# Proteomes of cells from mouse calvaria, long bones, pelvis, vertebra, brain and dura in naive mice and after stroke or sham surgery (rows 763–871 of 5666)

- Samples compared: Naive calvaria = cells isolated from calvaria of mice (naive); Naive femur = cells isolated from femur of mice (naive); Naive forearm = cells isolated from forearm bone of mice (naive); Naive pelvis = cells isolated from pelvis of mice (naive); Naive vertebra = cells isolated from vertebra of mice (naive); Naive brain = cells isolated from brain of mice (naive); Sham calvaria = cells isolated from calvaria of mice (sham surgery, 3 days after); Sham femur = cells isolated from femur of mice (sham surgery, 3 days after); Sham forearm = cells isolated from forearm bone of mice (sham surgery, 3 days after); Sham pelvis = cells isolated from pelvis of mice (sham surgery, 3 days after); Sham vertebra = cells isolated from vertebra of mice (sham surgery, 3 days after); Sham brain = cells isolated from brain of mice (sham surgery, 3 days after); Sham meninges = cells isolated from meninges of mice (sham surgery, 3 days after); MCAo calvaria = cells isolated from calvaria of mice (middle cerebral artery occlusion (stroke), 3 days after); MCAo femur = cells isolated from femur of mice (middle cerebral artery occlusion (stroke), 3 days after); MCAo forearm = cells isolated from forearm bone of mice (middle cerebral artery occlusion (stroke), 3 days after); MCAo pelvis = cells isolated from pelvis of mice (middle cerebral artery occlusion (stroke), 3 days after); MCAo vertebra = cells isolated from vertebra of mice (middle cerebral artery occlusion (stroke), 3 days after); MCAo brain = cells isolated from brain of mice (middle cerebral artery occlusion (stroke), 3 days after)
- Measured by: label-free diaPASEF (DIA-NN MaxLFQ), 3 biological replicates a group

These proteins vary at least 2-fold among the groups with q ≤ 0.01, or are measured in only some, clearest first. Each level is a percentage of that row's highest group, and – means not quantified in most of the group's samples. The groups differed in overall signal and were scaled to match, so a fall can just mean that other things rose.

| symbol | protein | Naive calvaria | Naive femur | Naive forearm | Naive pelvis | Naive vertebra | Naive brain | Sham calvaria | Sham femur | Sham forearm | Sham pelvis | Sham vertebra | Sham brain | Sham meninges | MCAo calvaria | MCAo femur | MCAo forearm | MCAo pelvis | MCAo vertebra | MCAo brain |
| --- | --- | --- | --- | --- | --- | --- | --- | --- | --- | --- | --- | --- | --- | --- | --- | --- | --- | --- | --- | --- |
| Hpx | Hemopexin | 26 | 23 | 24 | 31 | 47 | – | 60 | 42 | 43 | 52 | 64 | 11 | 68 | 90 | 42 | 52 | 58 | 100 | 4 |
| Fxyd6 | FXYD domain-containing ion transport regulator 6 | – | – | – | – | 2 | 50 | – | – | – | – | 1 | 41 | – | – | – | – | – | – | 100 |
| Rap2b | Ras-related protein Rap-2b | 16 | 17 | 18 | 16 | 13 | 88 | 11 | 12 | 9 | 14 | 12 | 56 | 13 | 17 | 23 | 17 | 16 | 13 | 100 |
| Sec31b | Protein transport protein Sec31B | 15 | 25 | 23 | 28 | 100 | 15 | 11 | 13 | 21 | 29 | 63 | 8 | 19 | 7 | 89 | 13 | 23 | 73 | 11 |
| Ndufa12 | NADH dehydrogenase [ubiquinone] 1 alpha subcomplex subunit 12 | 22 | 28 | 30 | 33 | 79 | 91 | 24 | 20 | 23 | 30 | 60 | 87 | 50 | 22 | 12 | 33 | 26 | 95 | 100 |
| Bphl | Serine hydrolase BPHL | 30 | 21 | 25 | 27 | 46 | 100 | 25 | 20 | 25 | 31 | 51 | 78 | 73 | 23 | 16 | 20 | 25 | 45 | 59 |
| Hspa4l | Heat shock 70 kDa protein 4L | 26 | 24 | 23 | 23 | 22 | 100 | 18 | 23 | 23 | 21 | 21 | 98 | 33 | 15 | 33 | 19 | 19 | 17 | 77 |
| Ccdc152 | Coiled-coil domain-containing 152 | 22 | 79 | 39 | 43 | 22 | 5 | 37 | 67 | 97 | 80 | 100 | 22 | 42 | 22 | 14 | 65 | 73 | 42 | 20 |
| S100b | Protein S100-B | – | 5 | 4 | – | 11 | 61 | – | – | 6 | 1 | 23 | 57 | 49 | – | 7 | – | – | 13 | 100 |
| Syt1 | Synaptotagmin-1 | – | – | – | – | – | 100 | – | – | – | – | <1 | 72 | 2 | 1 | – | – | – | – | 82 |
| Gmfb | Glia maturation factor beta | 22 | 28 | 34 | 29 | 28 | 74 | 15 | 31 | 20 | 25 | 20 | 86 | 11 | 23 | 22 | 31 | 31 | 27 | 100 |
| Fbl | rRNA 2'-O-methyltransferase fibrillarin | 21 | 14 | 19 | 18 | 14 | 10 | 29 | 29 | 34 | 35 | 30 | 11 | 26 | 28 | 100 | 30 | 35 | 37 | 4 |
| Gng12 | Guanine nucleotide-binding protein G(I)/G(S)/G(O) subunit gamma-12 | 15 | 12 | 13 | 12 | 17 | 43 | 20 | 19 | 19 | 19 | 30 | 54 | 16 | 15 | 8 | 17 | 18 | 19 | 100 |
| Rac1 | Ras-related C3 botulinum toxin substrate 1 | 22 | 18 | 26 | 22 | 20 | 96 | 25 | 41 | 39 | 37 | 40 | 100 | 20 | 15 | 48 | 29 | 38 | 39 | 90 |
| Cbx3 | Chromobox protein homolog 3 | 37 | 70 | 69 | 68 | 47 | 9 | 36 | 100 | 72 | 87 | 51 | 17 | 18 | 35 | 33 | 57 | 64 | 41 | 10 |
| Pros1 | Vitamin K-dependent protein S | 100 | 12 | 20 | 18 | 16 | 26 | 47 | 9 | 11 | 12 | 8 | 5 | 67 | 61 | 6 | 8 | 10 | 18 | 7 |
| Metap2 | Methionine aminopeptidase 2 | 54 | 47 | 52 | 56 | 47 | 14 | 50 | 100 | 93 | 95 | 74 | 24 | 21 | 69 | 56 | 65 | 66 | 70 | 25 |
| Rida | 2-iminobutanoate/2-iminopropanoate deaminase | 8 | 17 | 19 | 14 | 13 | 55 | – | 28 | 21 | 13 | 16 | 65 | 22 | 10 | 26 | 20 | 16 | 12 | 100 |
| Anxa3 | Annexin A3 | 71 | 79 | 74 | 72 | 88 | 12 | 70 | 100 | 78 | 85 | 86 | 15 | 80 | 76 | 32 | 92 | 84 | 81 | 19 |
| C3 | Complement C3 | 50 | 23 | 26 | 29 | 32 | 29 | 64 | 34 | 32 | 33 | 37 | 14 | 100 | 57 | 30 | 30 | 35 | 42 | 7 |
| Decr1 | 2,4-dienoyl-CoA reductase [(3E)-enoyl-CoA-producing], mitochondrial | 24 | 19 | 23 | 28 | 95 | 41 | 13 | 19 | 21 | 39 | 82 | 24 | 100 | 22 | 21 | 26 | 28 | 74 | 30 |
| Tmx2 | Thioredoxin-related transmembrane protein 2 | 21 | 22 | 21 | 19 | 26 | 91 | – | 18 | 18 | 17 | 29 | 100 | 52 | – | 24 | 25 | 25 | 31 | 69 |
| Ppme1 | Protein phosphatase methylesterase 1 | 22 | 25 | 26 | 28 | 26 | 100 | 13 | 23 | 25 | 30 | 26 | 66 | 13 | 20 | 31 | 23 | 27 | 27 | 85 |
| Igfbp4 | Insulin-like growth factor-binding protein 4 | 36 | 16 | 12 | 15 | 18 | 14 | 100 | 12 | 9 | 11 | 10 | 14 | 56 | 45 | 14 | 11 | 13 | 21 | 9 |
| Syngr3 | Synaptogyrin-3 | – | – | – | – | – | 100 | – | – | – | – | 2 | 78 | 2 | – | – | – | – | – | 55 |
| Gnai1 | Guanine nucleotide-binding protein G(i) subunit alpha-1 | – | – | – | – | 4 | 100 | – | – | – | – | 5 | 49 | 19 | – | – | – | – | – | 63 |
| Shmt2 | Serine hydroxymethyltransferase, mitochondrial | 78 | 64 | 71 | 67 | 87 | 28 | 82 | 75 | 67 | 87 | 100 | 27 | 61 | 87 | 67 | 81 | 97 | 93 | 20 |
| Brk1 | Protein BRICK1 | 16 | 19 | 17 | 17 | 17 | 66 | 13 | 15 | 18 | 21 | 15 | 92 | 7 | 13 | 9 | 18 | 17 | 14 | 100 |
| Cfl2 | Cofilin-2 | – | 10 | 16 | 14 | 29 | 54 | – | 9 | 9 | 14 | 27 | 35 | 24 | – | 12 | 10 | 12 | 30 | 100 |
| Ckmt1 | Creatine kinase U-type, mitochondrial | – | – | – | – | 3 | 72 | – | – | – | – | 5 | 85 | 10 | 3 | – | – | – | 3 | 100 |
| Sub1 | Activated RNA polymerase II transcriptional coactivator p15 | 41 | 66 | 43 | 67 | 34 | 13 | 48 | 100 | 80 | 65 | 61 | 19 | 46 | 63 | 45 | 77 | 74 | 87 | 21 |
| Cpt2 | Carnitine O-palmitoyltransferase 2, mitochondrial | 38 | 26 | 28 | 34 | 100 | 31 | 31 | 22 | 28 | 37 | 86 | 19 | 92 | 26 | 24 | 29 | 30 | 73 | 17 |
| Pabpn1 | Polyadenylate-binding protein 2 | 68 | 100 | 95 | 88 | 73 | 9 | 52 | 82 | 78 | 72 | 65 | 22 | 34 | 69 | 50 | 78 | 84 | 77 | 24 |
| Serpinf1 | Pigment epithelium-derived factor | 61 | 6 | 13 | 13 | 16 | 13 | 100 | 11 | 12 | 13 | 7 | 13 | 79 | 71 | 5 | 12 | 14 | 29 | 5 |
| Rps29 | Small ribosomal subunit protein uS14 | 27 | 26 | 29 | 35 | 27 | 4 | 78 | 56 | 79 | 70 | 100 | 19 | 71 | – | 63 | 24 | 30 | 31 | 7 |
| Dnajc25 | DnaJ homolog subfamily C member 25 | – | 5 | 21 | 17 | 100 | – | – | 3 | 12 | 14 | 74 | – | – | – | – | – | – | – | – |
| Pcbp2 | Poly(rC)-binding protein 2 | 36 | 56 | 55 | 62 | 48 | 19 | 32 | 100 | 74 | 71 | 55 | 33 | 13 | 46 | 87 | 84 | 74 | 61 | 34 |
| Cdk5 | Cyclin-dependent kinase 5 | 16 | 13 | 12 | 12 | 18 | 100 | 13 | 14 | 15 | 13 | 12 | 75 | – | – | 32 | 15 | 11 | 14 | 82 |
| Snrpb | Small nuclear ribonucleoprotein-associated protein B | 100 | 51 | 53 | 57 | 48 | 12 | 76 | 32 | 46 | 34 | 42 | 9 | 58 | 51 | 57 | 36 | 49 | 56 | 6 |
| Trim28 | Transcription intermediary factor 1-beta | 65 | 100 | 94 | 86 | 67 | 13 | 62 | 90 | 87 | 88 | 72 | 26 | 50 | 73 | 43 | 80 | 70 | 52 | 18 |
| Vdac3 | Non-selective voltage-gated ion channel VDAC3 | 23 | 14 | 17 | 18 | 62 | 100 | 15 | 16 | 14 | 18 | 35 | 52 | 35 | 14 | 17 | 14 | 17 | 44 | 64 |
| Cbr3 | Carbonyl reductase [NADPH] 3 | 49 | 15 | 23 | 19 | 21 | 80 | 45 | 14 | 16 | 11 | 16 | 74 | 61 | 46 | 14 | 10 | 16 | 16 | 100 |
| Syt5 | Synaptotagmin-5 | – | – | – | – | – | 100 | – | – | – | – | <1 | 53 | – | 2 | – | – | – | – | 54 |
| Lum | Lumican | 74 | 10 | 18 | 17 | 31 | 17 | 100 | 14 | 12 | 14 | 15 | 12 | 66 | 60 | 23 | 13 | 16 | 38 | 7 |
| Rps20 | Small ribosomal subunit protein uS10 | 60 | 78 | 80 | 78 | 82 | 15 | 68 | 100 | 88 | 72 | 76 | 11 | 41 | 29 | 30 | 60 | 66 | 52 | 12 |
| Abi2 | Abl interactor 2 | – | – | – | – | 3 | 70 | – | – | – | – | – | 71 | – | – | – | – | – | – | 100 |
| Letm1 | Mitochondrial proton/calcium exchanger protein | 29 | 26 | 24 | 28 | 50 | 82 | 23 | 26 | 25 | 30 | 52 | 91 | 32 | 21 | 14 | 23 | 24 | 39 | 100 |
| Casq1 | Calsequestrin-1 | – | 3 | 14 | 9 | 100 | – | 3 | 3 | 9 | 12 | 49 | – | – | 6 | 2 | 10 | 7 | 63 | – |
| Gabpa | GA-binding protein alpha chain | 68 | 98 | 100 | 86 | 73 | – | 44 | 64 | 62 | 66 | 44 | – | 12 | 47 | 45 | 73 | 76 | 54 | 8 |
| Camkk2 | Calcium/calmodulin-dependent protein kinase kinase 2 | – | 19 | 18 | 20 | 22 | 100 | – | 16 | 12 | 15 | 12 | 60 | – | – | 27 | 13 | 15 | 9 | 66 |
| Itih1 | Inter-alpha-trypsin inhibitor heavy chain H1 | 47 | 5 | 12 | 9 | 13 | 11 | 95 | 6 | 9 | 4 | 9 | 6 | 100 | 57 | 19 | 11 | 17 | 25 | 4 |
| Pcolce | Procollagen C-endopeptidase enhancer 1 | 32 | – | – | – | 13 | – | 100 | 5 | 12 | 10 | 14 | – | 73 | 59 | 14 | 9 | 12 | 22 | – |
| Rpl11 | Large ribosomal subunit protein uL5 | 100 | 71 | 75 | 81 | 76 | 21 | 89 | 93 | 76 | 70 | 76 | 24 | 52 | 71 | 47 | 64 | 74 | 84 | 17 |
| Supt5h | Transcription elongation factor SPT5 | 85 | 99 | 88 | 99 | 80 | 32 | 100 | 75 | 70 | 84 | 79 | 27 | 83 | 87 | 81 | 86 | 90 | 68 | 15 |
| Dctn3 | Dynactin subunit 3 | 29 | 22 | 21 | 19 | 23 | 78 | 24 | 22 | 17 | 17 | 23 | 78 | – | 42 | 42 | 28 | 26 | 26 | 100 |
| Sirt2 | NAD-dependent protein deacetylase sirtuin-2 | 14 | 13 | 14 | 14 | 16 | 81 | 10 | 14 | 12 | 11 | 29 | 100 | 13 | 11 | 17 | 13 | 15 | 20 | 85 |
| Rcsd1 | CapZ-interacting protein | 30 | 48 | 48 | 49 | 37 | – | 49 | 92 | 100 | 84 | 76 | – | – | 35 | 22 | 55 | 42 | 26 | 5 |
| Atp11b | Phospholipid-transporting ATPase IF | 17 | 11 | 11 | 10 | 10 | 17 | – | 7 | 11 | 12 | 10 | 100 | – | – | – | 6 | 7 | 10 | 92 |
| Hspe1 | 10 kDa heat shock protein, mitochondrial | 9 | 20 | 18 | 18 | 24 | 33 | 7 | 22 | 16 | 14 | 17 | 59 | 11 | 11 | 14 | 17 | 14 | 16 | 100 |
| Traip | E3 ubiquitin-protein ligase TRAIP | 28 | – | 3 | – | – | – | 100 | – | – | – | – | – | 19 | 23 | – | <1 | 6 | 10 | – |
| Skp1 | S-phase kinase-associated protein 1 | 16 | 20 | 19 | 18 | 17 | 38 | 15 | 32 | 29 | 23 | 23 | 82 | 13 | 20 | 18 | 25 | 22 | 15 | 100 |
| Nucb2 | Nucleobindin-2 | 36 | 70 | 63 | 63 | 58 | 10 | 43 | 85 | 100 | 88 | 79 | 19 | 40 | 40 | 32 | 69 | 60 | 40 | 25 |
| Smarca1/Smarca5 | SWI/SNF-related matrix-associated actin-dependent regulator of chromatin subfamily A member 1 | 81 | 95 | 66 | 100 | 71 | 16 | 55 | 48 | 42 | 37 | 35 | 11 | 40 | 50 | 45 | 58 | 70 | 55 | 6 |
| Pcdh8 | Protocadherin-8 | 84 | 87 | 91 | 90 | 90 | – | 63 | 81 | 60 | 57 | 63 | – | – | 100 | 51 | 79 | 72 | 56 | 4 |
| Sfxn5 | Sideroflexin-5 | – | – | – | – | 9 | 100 | – | 6 | 6 | – | 16 | 53 | 16 | – | – | – | 22 | 16 | 59 |
| Icam5 | Intercellular adhesion molecule 5 | – | – | – | 4 | – | 73 | – | – | – | – | – | 100 | – | – | – | – | – | – | 89 |
| Septin4 | Septin-4 | 10 | 8 | 6 | 10 | 10 | 100 | – | 10 | 10 | 14 | 9 | 93 | 15 | 5 | – | 7 | 12 | 18 | 97 |
| Tmem65 | Transmembrane protein 65 | – | 11 | 16 | 13 | 34 | 100 | – | 7 | – | 11 | 19 | 52 | 29 | – | – | 11 | 7 | 17 | 81 |
| Adap1 | ArfGAP with dual PH domains 1 | 20 | 19 | 19 | 17 | 15 | 100 | 18 | 23 | 25 | 21 | 22 | 79 | – | 32 | 29 | 16 | 19 | 27 | 65 |
| Afm | Afamin | 52 | 7 | 11 | 11 | 16 | 15 | 100 | 8 | 12 | 13 | 9 | 3 | 70 | 68 | 24 | 10 | 21 | 35 | 4 |
| B4galt5 | Beta-1,4-galactosyltransferase 5 | 74 | 44 | 47 | 45 | 47 | 14 | 100 | 48 | 38 | 54 | 39 | 14 | 65 | 50 | 79 | 51 | 55 | 59 | 6 |
| Irf4 | Interferon regulatory factor 4 | – | 7 | 8 | 5 | 10 | 99 | – | – | – | – | 21 | 100 | – | – | – | – | – | – | – |
| Atp5mg | ATP synthase F(0) complex subunit g, mitochondrial | 22 | 10 | 14 | 19 | 56 | 100 | 25 | 8 | 14 | 11 | 36 | 70 | 52 | 10 | 22 | 10 | 10 | 45 | 52 |
| Tom1l2 | TOM1-like protein 2 | – | – | 8 | – | 6 | 72 | – | 4 | – | 6 | 7 | 69 | 9 | – | – | – | 5 | 6 | 100 |
| Gk | Glycerol kinase | 19 | 16 | 13 | 12 | 19 | 100 | – | 15 | 16 | 17 | 19 | 58 | 50 | 21 | 21 | 18 | 26 | 19 | 70 |
| Ctnnbl1 | Beta-catenin-like protein 1 | 77 | 69 | 83 | 64 | 71 | 8 | 65 | 72 | 77 | 85 | 64 | – | 100 | 76 | 90 | 73 | 73 | 72 | 13 |
| Capn1 | Calpain-1 catalytic subunit | 89 | 54 | 69 | 70 | 69 | 20 | 93 | 78 | 79 | 69 | 79 | 17 | 39 | 100 | 51 | 66 | 78 | 84 | 17 |
| Kifc1 | Kinesin-like protein KIFC1 | 67 | 72 | 72 | 90 | 55 | 10 | 87 | 85 | 72 | 48 | 50 | 12 | 26 | 100 | 69 | 72 | 64 | 63 | 17 |
| Capza1 | F-actin-capping protein subunit alpha-1 | 63 | 52 | 60 | 56 | 54 | 16 | 94 | 84 | 100 | 76 | 84 | 28 | 15 | 89 | 36 | 83 | 78 | 55 | 23 |
| Nceh1 | Neutral cholesterol ester hydrolase 1 | 29 | 23 | 25 | 22 | 29 | 100 | 22 | 21 | 20 | 22 | 24 | 63 | 37 | 22 | 13 | 20 | 21 | 27 | 55 |
| Camkv | CaM kinase-like vesicle-associated protein | – | – | – | – | – | 100 | – | – | – | – | 4 | 66 | 5 | – | – | – | – | – | 56 |
| Gna11 | Guanine nucleotide-binding protein subunit alpha-11 | – | – | – | – | 7 | 100 | – | – | – | – | 16 | 68 | 47 | – | – | – | – | 12 | 66 |
| Rbbp4/Rbbp7 | Histone-binding protein RBBP4 | 62 | 97 | 95 | 88 | 71 | 15 | 52 | 94 | 77 | 100 | 59 | 13 | 27 | 58 | 52 | 93 | 85 | 56 | 11 |
| Efemp1 | EGF-containing fibulin-like extracellular matrix protein 1 | 43 | – | 7 | 9 | 12 | 9 | 100 | 10 | 8 | 15 | 8 | 18 | 84 | 82 | 10 | 15 | 18 | 25 | – |
| Rcn2 | Reticulocalbin-2 | 15 | 22 | 18 | 18 | 21 | 53 | 19 | 14 | 20 | 18 | 31 | 97 | 56 | 15 | 9 | 12 | 12 | 14 | 100 |
| Khdrbs1 | KH domain-containing, RNA-binding, signal transduction-associated protein 1 | 33 | 60 | 54 | 52 | 40 | 10 | 42 | 69 | 100 | 80 | 74 | 20 | 33 | 18 | 43 | 55 | 48 | 36 | 12 |
| H1-1 | Histone H1.1 | 54 | 54 | 45 | 57 | 36 | – | 39 | 90 | 100 | 70 | 54 | – | 8 | 42 | 74 | 59 | 67 | 57 | 7 |
| Rps21 | Small ribosomal subunit protein eS21 | 48 | 100 | 77 | 86 | 71 | 8 | 41 | 79 | 73 | 69 | 63 | 14 | 31 | 42 | 24 | 71 | 54 | 43 | 20 |
| Sqor | Sulfide:quinone oxidoreductase, mitochondrial | 60 | 42 | 51 | 53 | 67 | 15 | 68 | 61 | 58 | 64 | 84 | – | 61 | 62 | 100 | 52 | 67 | 82 | 15 |
| Slc25a13 | Electrogenic aspartate/glutamate antiporter SLC25A13, mitochondrial | 21 | 10 | 18 | 16 | 33 | 100 | 10 | 16 | 19 | 22 | 33 | 100 | 31 | 22 | 16 | 24 | 21 | 32 | 66 |
| Myl2 | Myosin regulatory light chain 2, ventricular/cardiac muscle isoform | – | 3 | 7 | 7 | 88 | – | – | – | 7 | 13 | 43 | – | – | 3 | 3 | 5 | 6 | 100 | – |
| Rcc1 | Regulator of chromosome condensation | 72 | 70 | 82 | 74 | 57 | 16 | 66 | 74 | 79 | 71 | 62 | 16 | 28 | 60 | 62 | 62 | 100 | 74 | 18 |
| Dld | Dihydrolipoyl dehydrogenase, mitochondrial | 22 | 23 | 24 | 27 | 66 | 100 | 23 | 19 | 23 | 28 | 55 | 58 | 36 | 21 | 22 | 31 | 24 | 54 | 98 |
| Ndufv2 | NADH dehydrogenase [ubiquinone] flavoprotein 2, mitochondrial | 15 | 22 | 22 | 27 | 68 | 81 | 14 | 24 | 29 | 38 | 70 | 84 | 30 | 21 | 19 | 23 | 20 | 47 | 100 |
| Rps12 | Small ribosomal subunit protein eS12 | 79 | 100 | 89 | 98 | 95 | 16 | 83 | 92 | 92 | 91 | 90 | 16 | 35 | 64 | 79 | 99 | 83 | 73 | 23 |
| Xrn1 | 5'-3' exoribonuclease 1 | 77 | 100 | 65 | 89 | 60 | 37 | 38 | 80 | 74 | 73 | 56 | 5 | 50 | 45 | 59 | 70 | 78 | 59 | 13 |
| Hnrnph1 | Heterogeneous nuclear ribonucleoprotein H | 49 | 71 | 73 | 63 | 58 | 14 | 57 | 83 | 100 | 97 | 69 | 10 | 49 | 58 | 30 | 83 | 69 | 65 | 21 |
| Rab33b | Ras-related protein Rab-33B | 24 | 15 | 15 | 17 | 17 | 100 | 21 | 10 | 9 | 10 | 9 | 32 | 21 | 21 | 6 | 8 | 8 | 9 | 14 |
| Pygm | Glycogen phosphorylase, muscle form | 8 | 8 | 16 | 28 | 89 | 34 | 8 | 9 | 13 | 27 | 99 | 30 | 20 | 11 | 11 | 19 | 17 | 100 | 24 |
| Rps3 | Small ribosomal subunit protein uS3 | 99 | 71 | 74 | 71 | 75 | 25 | 84 | 100 | 85 | 75 | 78 | 25 | 52 | 90 | 67 | 78 | 84 | 84 | 16 |
| Top1mt | DNA topoisomerase I, mitochondrial | 40 | 58 | 52 | 51 | 37 | – | 84 | 73 | 100 | 86 | 79 | 6 | 23 | 27 | 34 | 56 | 51 | 39 | – |
| Anp32a | Acidic leucine-rich nuclear phosphoprotein 32 family member A | 39 | 67 | 60 | 61 | 53 | 9 | 29 | 100 | 82 | 87 | 63 | 18 | 18 | 47 | 22 | 61 | 51 | 50 | 25 |
| Lsp1 | Lymphocyte-specific protein 1 | 35 | 57 | 56 | 59 | 46 | – | 30 | 90 | 100 | 77 | 57 | 7 | 9 | 47 | 42 | 56 | 50 | 42 | – |
| Myg1 | MYG1 exonuclease | 72 | 85 | 89 | 90 | 75 | 24 | 40 | 73 | 72 | 75 | 55 | 17 | 24 | 51 | 67 | 85 | 100 | 80 | 24 |
| Mapre3 | Microtubule-associated protein RP/EB family member 3 | – | – | – | – | – | 74 | – | – | – | – | 3 | 100 | – | – | – | – | 14 | – | 91 |
| Stfa1 | Stefin-1 | 12 | 12 | 9 | 13 | 11 | – | 70 | 68 | 60 | 93 | 79 | – | 21 | 54 | 80 | 79 | 100 | 52 | – |
| Dnajc8 | DnaJ homolog subfamily C member 8 | 35 | 86 | 72 | 80 | 57 | 10 | 44 | 100 | 85 | 75 | 56 | 13 | 25 | 51 | 38 | 81 | 64 | 41 | 20 |
| Nol7 | U3 small nucleolar RNA-associated protein NOL7 | 18 | 8 | 10 | 10 | 12 | 100 | – | 8 | 8 | 8 | 8 | 51 | – | – | 8 | 8 | 11 | 13 | 41 |
| Dclk2 | Serine/threonine-protein kinase DCLK2 | 42 | – | 8 | 9 | 15 | 52 | 55 | 18 | 12 | 12 | – | 50 | 100 | 86 | 19 | 14 | 17 | 26 | 52 |